**Mouse brown adipose tissue crude mitochondrial proteome during a cold exposure time course**

Adult mice were housed at thermoneutrality (30 °C) or moved to 6 °C for 6 hours, 24 hours, 3 days or 7 days. Crude mitochondria were then isolated from interscapular brown adipose tissue. Brown fat generates heat through uncoupling protein 1 (UCP1) in the mitochondrial inner membrane, and sustained cold remodels its mitochondria and cristae. Because the fraction is crude, it also carries membranes from the endoplasmic reticulum, peroxisomes and lipid droplets that associate with mitochondria.

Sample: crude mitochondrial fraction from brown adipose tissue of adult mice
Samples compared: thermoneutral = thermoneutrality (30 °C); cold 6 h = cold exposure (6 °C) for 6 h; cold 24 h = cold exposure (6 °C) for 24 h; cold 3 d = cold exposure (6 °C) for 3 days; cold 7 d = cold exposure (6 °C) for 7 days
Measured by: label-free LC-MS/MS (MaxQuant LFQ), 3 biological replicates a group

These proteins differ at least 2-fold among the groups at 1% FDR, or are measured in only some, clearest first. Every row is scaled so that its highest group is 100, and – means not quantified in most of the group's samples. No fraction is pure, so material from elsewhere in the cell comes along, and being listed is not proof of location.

symbol	name	thermoneutral	cold 6 h	cold 24 h	cold 3 d	cold 7 d
Acsl5	Long-chain-fatty-acid--CoA ligase 5	–	–	1	10	100
Ehhadh	Peroxisomal bifunctional enzyme	4	6	76	88	100
Plin4	Perilipin-4	100	31	11	5	13
Ctsz	Cathepsin Z	8	11	31	56	100
Cox17	Cytochrome c oxidase copper chaperone	9	12	48	100	92
Ucp1	Mitochondrial brown fat uncoupling protein 1	18	22	39	65	100
Acly	ATP-citrate synthase	11	5	9	8	100
Gpam	Glycerol-3-phosphate acyltransferase 1, mitochondrial	–	8	23	57	100
Abcd3	ATP-binding cassette sub-family D member 3	15	24	43	69	100
Dhrs7	Dehydrogenase/reductase SDR family member 7	12	10	14	18	100
Fasn	Fatty acid synthase	5	4	16	21	100
Acot11	Acyl-coenzyme A thioesterase 11	8	7	5	10	100
Hsd17b12	Very-long-chain 3-oxoacyl-CoA reductase	17	28	36	59	100
Lipe	Hormone-sensitive lipase	88	100	31	13	35
Mgll	Monoglyceride lipase	32	31	15	25	100
Stom	Stomatin	14	17	17	24	100
Coq8a	Atypical kinase COQ8A, mitochondrial	100	78	43	31	22
Agpat2	1-acyl-sn-glycerol-3-phosphate acyltransferase beta	16	11	11	25	100
Bcap31	B-cell receptor-associated protein 31	15	37	33	38	100
Chchd2	Coiled-coil-helix-coiled-coil-helix domain-containing protein 2	36	19	78	80	100
Hsd17b4	Peroxisomal multifunctional enzyme type 2	23	35	43	57	100
Plin1	Perilipin-1	69	100	33	23	30
Ahnak	AHNAK nucleoprotein	100	73	31	20	18
Timm8b	Mitochondrial import inner membrane translocase subunit Tim8 B	19	32	84	65	100
Rab1a	Ras-related protein Rab-1A	19	33	30	58	100
Ldhd	Probable D-lactate dehydrogenase, mitochondrial	88	100	42	32	18
Ucp3	Putative mitochondrial transporter UCP3	17	20	21	52	100
Mcee	Methylmalonyl-CoA epimerase, mitochondrial	18	–	11	49	100
Timm13	Mitochondrial import inner membrane translocase subunit Tim13	23	38	67	100	91
Apmap	Adipocyte plasma membrane-associated protein	–	22	35	59	100
Mrpl41	Large ribosomal subunit protein mL41	28	11	9	54	100
Gcsh	Glycine cleavage system H protein, mitochondrial	71	100	85	47	23
Ldha	L-lactate dehydrogenase A chain	26	25	26	50	100
Comtd1	Catechol O-methyltransferase domain-containing protein 1	22	34	41	81	100
Cat	Catalase	28	47	67	73	100
Ehd2	EH domain-containing protein 2	90	100	56	29	32
Apoc1	Apolipoprotein C-I	34	100	42	28	27
Timm8a1	Mitochondrial import inner membrane translocase subunit Tim8 A	29	28	72	94	100
Gfm1	Elongation factor G, mitochondrial	34	33	47	94	100
Gk	Glycerol kinase	–	26	59	100	89
Ca3	Carbonic anhydrase 3	81	100	51	41	22
Acox1	Peroxisomal acyl-coenzyme A oxidase 1	28	59	75	100	96
Gpd1	Glycerol-3-phosphate dehydrogenase [NAD(+)], cytoplasmic	36	38	41	64	100
Rmdn1	Regulator of microtubule dynamics protein 1	50	36	100	91	75
Lamtor1	Ragulator complex protein LAMTOR1	36	38	29	40	100
Acsf2	Medium-chain acyl-CoA ligase ACSF2, mitochondrial	46	34	36	48	100
Coa7	Cytochrome c oxidase assembly factor 7	32	29	79	100	89
Aifm2	Ferroptosis suppressor protein 1	40	38	29	40	100
Tkt	Transketolase	30	23	27	43	100
Ppif	Peptidyl-prolyl cis-trans isomerase F, mitochondrial	35	37	44	78	100
Cmc1	COX assembly mitochondrial protein homolog	100	97	98	85	31
Atpaf2	ATP synthase mitochondrial F1 complex assembly factor 2	42	34	31	61	100
Scp2	Sterol carrier protein 2	31	51	62	85	100
Hk2	Hexokinase-2	25	58	89	100	31
Suox	Sulfite oxidase, mitochondrial	41	42	100	56	29
Sqor	Sulfide:quinone oxidoreductase, mitochondrial	25	31	40	47	100
Sdr39u1	Epimerase family protein SDR39U1	100	66	36	28	37
Fga	Fibrinogen alpha chain	30	100	45	28	29
Gja1	Gap junction alpha-1 protein	–	19	–	35	100
Apoh	Beta-2-glycoprotein 1	30	100	58	38	29
Hccs	Holocytochrome c-type synthase	37	55	82	100	98
Rmdn3	Regulator of microtubule dynamics protein 3	36	45	66	69	100
Lamtor5	Ragulator complex protein LAMTOR5	29	37	24	46	100
Clpx	ATP-dependent clpX-like chaperone, mitochondrial	42	40	63	100	85
Macrod1	ADP-ribose glycohydrolase MACROD1	97	100	80	74	38
Ndufb3	NADH dehydrogenase [ubiquinone] 1 beta subcomplex subunit 3	90	100	95	61	39
Gapdh	Glyceraldehyde-3-phosphate dehydrogenase	30	34	39	65	100
Tmt1a	Methyltransferase like 7A1	100	88	33	34	29
Hist1h2bp/H2bc12/H2bc3/…	Histone H2B type 1-P	76	100	43	46	25
Ndufb4	NADH dehydrogenase [ubiquinone] 1 beta subcomplex subunit 4	100	88	80	48	36
Dnajc11	DnaJ homolog subfamily C member 11	29	41	48	51	100
Echdc1	Ethylmalonyl-CoA decarboxylase	98	70	100	86	41
Cyb5b	Cytochrome b5 type B	31	32	84	100	67
Tmem14c	Transmembrane protein 14C	–	27	32	–	100
Apoa1	Apolipoprotein A-I	35	100	69	35	55
Isoc2a	Isochorismatase domain-containing protein 2A	99	100	67	57	36
Ak2	Adenylate kinase 2, mitochondrial	44	47	100	90	68
Ppia	Peptidyl-prolyl cis-trans isomerase A	49	41	75	100	85
Cox7c	Cytochrome c oxidase subunit 7C, mitochondrial	82	99	100	87	39
Acp6	Lysophosphatidic acid phosphatase type 6	46	34	100	78	40
Cox7a2	Cytochrome c oxidase subunit 7A2, mitochondrial	100	90	91	74	44
Coq9	Ubiquinone biosynthesis protein COQ9, mitochondrial	97	100	82	51	45
Rtn4ip1	NAD(P)H oxidoreductase RTN4IP1, mitochondrial	100	79	47	44	37
Eef2	Elongation factor 2	34	47	51	80	100
Reep5	Receptor expression-enhancing protein 5	38	60	42	45	100
Cox20	Cytochrome c oxidase assembly protein COX20, mitochondrial	37	53	56	–	100
Tomm40	Mitochondrial import receptor subunit TOM40 homolog	37	53	64	77	100
Cycs	Cytochrome c, somatic	56	47	53	60	100
Glod4	Glyoxalase domain-containing protein 4	72	100	70	62	38
Coq7	NADPH-dependent 3-demethoxyubiquinone 3-hydroxylase, mitochondrial	100	74	68	64	35
Fam136a	Protein FAM136A	37	39	100	61	45
Fdx1	Adrenodoxin, mitochondrial	38	51	67	100	95
Acot2	Acyl-coenzyme A thioesterase 2, mitochondrial	56	42	63	69	100
Sacm1l	Phosphatidylinositol-3-phosphatase SAC1	32	32	45	50	100
Hba	Hemoglobin subunit alpha	81	100	58	39	40
Clpb	Mitochondrial disaggregase	38	62	100	89	80
Letmd1	LETM1 domain-containing protein 1	48	48	52	55	100
Acot13	Acyl-coenzyme A thioesterase 13	89	96	100	78	41
Pck2	Phosphoenolpyruvate carboxykinase [GTP], mitochondrial	88	100	–	29	29
Lamp1	Lysosome-associated membrane glycoprotein 1	59	45	51	100	99
Mtarc2	Mitochondrial amidoxime reducing component 2	43	40	70	67	100
Rac1/Rac3/Rac2	Ras-related C3 botulinum toxin substrate 1	100	67	44	33	58
Mtres1	Mitochondrial transcription rescue factor 1	40	38	48	65	100
Acad10	Acyl-CoA dehydrogenase family member 10	100	97	91	72	50
Fahd2a	Oxaloacetate tautomerase Fahd2a, mitochondrial	100	81	96	68	49
Ndufb11	NADH dehydrogenase [ubiquinone] 1 beta subcomplex subunit 11, mitochondrial	63	100	62	44	37
Alb	Albumin	49	100	76	36	62
Taco1	Translational activator of cytochrome c oxidase 1	57	44	60	79	100
Cox7a1	Cytochrome c oxidase subunit 7A1, mitochondrial	100	84	83	75	41
Bsg	Basigin	44	52	49	47	100
Poldip2	Polymerase delta-interacting protein 2	50	38	68	100	76
Atp2a2	Sarcoplasmic/endoplasmic reticulum calcium ATPase 2	32	29	34	58	100
H1-2	Histone H1.2	86	100	37	50	36
Tufm	Elongation factor Tu, mitochondrial	100	65	49	54	61
Nit2	Omega-amidase NIT2	90	100	92	80	46
Chchd4	Mitochondrial intermembrane space import and assembly protein 40	43	87	100	82	74
Acsm3	Acyl-coenzyme A synthetase ACSM3, mitochondrial	95	100	74	68	41
Alas1	5-aminolevulinate synthase, non-specific, mitochondrial	100	64	66	39	43
Coasy	Bifunctional coenzyme A synthase	100	64	44	56	92
Hk1	Hexokinase-1	41	30	50	65	100
Idh1	Isocitrate dehydrogenase [NADP] cytoplasmic	36	51	61	66	100
Nudt7	Peroxisomal coenzyme A diphosphatase NUDT7	–	35	46	83	100
Cyb5r1	NADH-cytochrome b5 reductase 1	45	–	61	79	100
Msra	Mitochondrial peptide methionine sulfoxide reductase	37	41	47	39	100
Rpl8	Large ribosomal subunit protein uL2	36	–	–	45	100
Glul	Glutamine synthetase	68	81	34	50	100
Pnpla8	Calcium-independent phospholipase A2-gamma	37	48	52	56	100
Serhl	Serine hydrolase-like protein	100	95	81	85	47
Htra2	Serine protease HTRA2, mitochondrial	39	44	100	62	51
Atp5f1d	ATP synthase F(1) complex subunit delta, mitochondrial	54	48	70	98	100
Ccdc51	Mitochondrial potassium channel	46	74	83	100	98
Ghitm	Growth hormone-inducible transmembrane protein	79	38	53	66	100
Timm23	Mitochondrial import inner membrane translocase subunit Tim23	51	42	66	68	100
Fabp4	Fatty acid-binding protein, adipocyte	56	49	61	100	92
Aldoa	Fructose-bisphosphate aldolase A	50	45	47	62	100
Pam16	Mitochondrial import inner membrane translocase subunit TIM16	41	51	52	100	99
Coa3	Cytochrome c oxidase assembly factor 3 homolog, mitochondrial	51	43	66	82	100
Park7	Parkinson disease protein 7 homolog	80	100	72	49	39
Acad11	Acyl-CoA dehydrogenase family member 11	46	62	64	82	100
Pgk1	Phosphoglycerate kinase 1	35	39	33	48	100
H4c1	Histone H4	87	100	60	74	37
Prdx2	Peroxiredoxin-2	100	100	59	52	42
Glrx5	Glutaredoxin-related protein 5, mitochondrial	70	47	57	77	100
Apoe	Apolipoprotein E	45	100	36	–	–
Uqcr10	Cytochrome b-c1 complex subunit 9	68	46	40	66	100
Ywhab	14-3-3 protein beta/alpha	46	56	52	99	100
Coq6	Ubiquinone biosynthesis monooxygenase COQ6, mitochondrial	100	74	55	53	47
Ndufab1	Acyl carrier protein, mitochondrial	100	82	80	58	46
Mrpl37	Large ribosomal subunit protein mL37	98	100	66	66	46
Cavin1	Caveolae-associated protein 1	100	65	66	42	57
Hscb	Iron-sulfur cluster co-chaperone protein HscB	100	70	75	58	47
Eno1	Alpha-enolase	52	48	51	57	100
Coa6	Cytochrome c oxidase assembly factor 6 homolog	44	–	50	81	100
Fabp3	Fatty acid-binding protein, heart	51	47	57	90	100
Akr1b10	aldose reductase	100	77	87	84	47
Dcn	Decorin	94	100	56	43	65
Aoc3	Amine oxidase [copper-containing] 3	100	67	73	48	49
Nme2	Nucleoside diphosphate kinase B	72	100	79	83	50
Ivd	Isovaleryl-CoA dehydrogenase, mitochondrial	91	100	79	72	48
Prdx6	Peroxiredoxin-6	45	49	39	76	100
Rpl12	Large ribosomal subunit protein uL11	62	54	45	87	100
Phyh	Phytanoyl-CoA dioxygenase, peroxisomal	100	64	49	–	58
Gstz1	Maleylacetoacetate isomerase	98	100	68	64	46
Tf	Serotransferrin	50	100	67	54	70
Sptbn1	Spectrin beta chain, non-erythrocytic 1	100	69	62	49	87
Atp1b3	Sodium/potassium-transporting ATPase subunit beta-3	60	50	49	58	100
Apoa2	Apolipoprotein A-II	–	100	–	–	49
Bdh1	D-beta-hydroxybutyrate dehydrogenase, mitochondrial	–	–	–	44	100
Mtco1	Cytochrome c oxidase subunit 1	–	100	70	56	85
Micos10	MICOS complex subunit Mic10	79	97	77	–	100

Ucp1 and Ucp3 climb progressively with cold and peak at 7 days, as do peroxisomal fatty-acid oxidation proteins such as Ehhadh, Abcd3 and Hsd17b4. Fasn, Acly and Acot11 stay low until a sharp rise at 7 days, fitting the known induction of de novo lipogenesis in brown fat under prolonged cold. Lipid-droplet proteins (Plin4, Plin1) and hormone-sensitive lipase are highest at thermoneutrality or 6 hours and then fall, which may partly reflect changing lipid-droplet carry-over into this crude fraction as stored fat is depleted.